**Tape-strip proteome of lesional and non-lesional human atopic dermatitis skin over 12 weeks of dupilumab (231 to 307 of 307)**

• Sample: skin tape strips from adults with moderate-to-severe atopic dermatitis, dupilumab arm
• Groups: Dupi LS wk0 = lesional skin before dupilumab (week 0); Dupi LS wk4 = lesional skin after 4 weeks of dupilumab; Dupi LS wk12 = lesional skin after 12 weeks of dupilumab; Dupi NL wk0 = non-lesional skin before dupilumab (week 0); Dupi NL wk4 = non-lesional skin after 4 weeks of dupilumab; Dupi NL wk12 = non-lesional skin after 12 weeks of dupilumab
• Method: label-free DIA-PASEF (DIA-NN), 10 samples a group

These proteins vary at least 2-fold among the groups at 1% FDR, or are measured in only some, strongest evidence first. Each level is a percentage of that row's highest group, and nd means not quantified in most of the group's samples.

gene	protein	Dupi LS wk0	Dupi LS wk4	Dupi LS wk12	Dupi NL wk0	Dupi NL wk4	Dupi NL wk12
NPC2	NPC intracellular cholesterol transporter 2	48	56	72	100	87	100
DLST	Dihydrolipoyllysine-residue succinyltransferase component of 2-oxoglutarate dehydrogenase complex, mitochondrial	42	59	70	86	100	86
DDX3X	ATP-dependent RNA helicase DDX3X	100	84	74	43	45	42
S100A9	Protein S100-A9	77	100	86	39	44	32
PSMA5	Proteasome subunit alpha type-5	46	58	85	99	88	100
USP7	Ubiquitin carboxyl-terminal hydrolase 7	48	55	77	77	100	91
GSDMA	Gasdermin-A	50	63	79	90	100	100
DMKN	Dermokine	45	47	58	82	85	100
PRDX3	Thioredoxin-dependent peroxide reductase, mitochondrial	47	53	63	90	91	100
CALML3	Calmodulin-like protein 3	100	86	87	46	38	47
DSC2	Desmocollin-2	31	55	55	78	94	100
RAB14	Ras-related protein Rab-14	100	84	75	50	43	57
PRDX4	Peroxiredoxin-4	44	69	72	78	100	87
PSMA4	Proteasome subunit alpha type-4	45	63	94	86	99	100
ARSA	Arylsulfatase A	35	61	82	94	90	100
CPM	Carboxypeptidase M	38	55	71	81	99	100
MT-CO2	Cytochrome c oxidase subunit 2	100	63	60	43	35	37
H2BC12/H2BC12L/H2BC5/…	Histone H2B type 1-K	100	62	39	81	35	43
GGT6	Glutathione hydrolase 6	45	56	54	100	98	97
KPRP	Keratinocyte proline-rich protein	37	55	76	82	100	77
CST6	Cystatin-M	38	53	64	84	100	96
ALDOA	Fructose-bisphosphate aldolase A	100	66	59	45	38	45
BLMH	Bleomycin hydrolase	48	46	86	82	100	99
PROS1	Vitamin K-dependent protein S	72	40	66	100	73	79
GAPDH	Glyceraldehyde-3-phosphate dehydrogenase	43	41	56	74	100	90
COPB2	Coatomer subunit beta'	46	61	84	97	100	100
KRT23	Keratin, type I cytoskeletal 23	44	67	75	85	100	88
PLEC	Plectin	100	77	66	45	47	50
ARHGAP29	Rho GTPase-activating protein 29	50	68	90	73	100	93
MYH9	Myosin-9	100	66	48	49	38	43
PPP1CA	Serine/threonine-protein phosphatase PP1-alpha catalytic subunit	100	88	59	53	45	53
SDR9C7	Short-chain dehydrogenase/reductase family 9C member 7	35	59	82	79	100	84
LGALS7	Galectin-7	100	85	79	50	47	46
SNAP29	Synaptosomal-associated protein 29	48	67	68	99	90	100
IL37	Interleukin-37	34	55	50	95	100	94
JUP	Junction plakoglobin	79	100	66	37	48	32
GM2A	Ganglioside GM2 activator	44	59	68	100	100	93
IDE	Insulin-degrading enzyme	100	99	73	47	45	49
MIF	Macrophage migration inhibitory factor	100	83	50	51	41	39
TOLLIP	Toll-interacting protein	48	53	71	96	100	89
YKT6	Synaptobrevin homolog YKT6	49	58	75	73	100	94
UBE2D3	Ubiquitin-conjugating enzyme E2 D3	92	100	90	51	44	44
SCARB2	Lysosome membrane protein 2	43	61	83	100	82	94
VPS4B	Vacuolar protein sorting-associated protein 4B	100	100	67	60	61	48
KRT80	Keratin, type II cytoskeletal 80	49	68	79	88	100	84
ATP5F1B	ATP synthase F(1) complex subunit beta, mitochondrial	100	80	62	58	36	48
CAPZA1	F-actin-capping protein subunit alpha-1	100	78	71	49	43	51
GNA15	Guanine nucleotide-binding protein subunit alpha-15	39	62	77	84	100	86
TGM1	Protein-glutamine gamma-glutamyltransferase K	44	73	86	93	100	89
A2ML1	Alpha-2-macroglobulin-like protein 1	37	63	65	75	100	91
SYNGR1	Synaptogyrin-1	47	51	62	97	100	84
KRT5	Keratin, type II cytoskeletal 5	46	69	64	80	100	80
HLA-A	HLA class I histocompatibility antigen, A alpha chain	100	86	68	80	46	51
EIF2S1	Eukaryotic translation initiation factor 2 subunit 1	38	64	77	70	89	100
CTSV	Cathepsin L2	37	62	86	100	100	80
GDPD3	Lysophospholipase D GDPD3	43	76	87	100	100	94
TPP1	Tripeptidyl-peptidase 1	37	48	66	92	75	100
SLC25A5	ADP/ATP translocase 2	100	81	82	57	45	60
PRDX6	Peroxiredoxin-6	100	97	73	50	46	51
PSMB8	Proteasome subunit beta type-8	47	75	89	93	98	100
TRPM4	Transient receptor potential cation channel subfamily M member 4	43	65	64	80	100	86
FLG2	Filaggrin-2	44	58	76	78	100	80
CNP	2',3'-cyclic-nucleotide 3'-phosphodiesterase	49	67	91	81	100	94
CTSC	Dipeptidyl peptidase 1	59	46	73	100	81	75
ACP2	Lysosomal acid phosphatase	50	57	93	100	90	98
GRN	Progranulin	45	74	91	88	100	97
NACA	Nascent polypeptide-associated complex subunit alpha, muscle-specific form	100	76	69	56	42	48
GNAS	Guanine nucleotide-binding protein G(s) subunit alpha isoforms short	46	63	88	94	100	96
DSP	Desmoplakin	100	91	82	52	56	43
SBSN	Suprabasin	49	58	69	91	88	100
CTSD	Cathepsin D	43	59	63	100	95	83
PLSCR3	Phospholipid scramblase 3	43	64	94	88	100	91
GNA11	Guanine nucleotide-binding protein subunit alpha-11	46	77	78	77	100	96
JCHAIN	Immunoglobulin J chain	58	44	44	88	100	55
SLURP2	Secreted Ly-6/uPAR domain-containing protein 2	47	64	68	86	100	74
LORICRIN	Loricrin	49	71	93	88	92	100
GDI2	Rab GDP dissociation inhibitor beta	100	74	71	48	61	61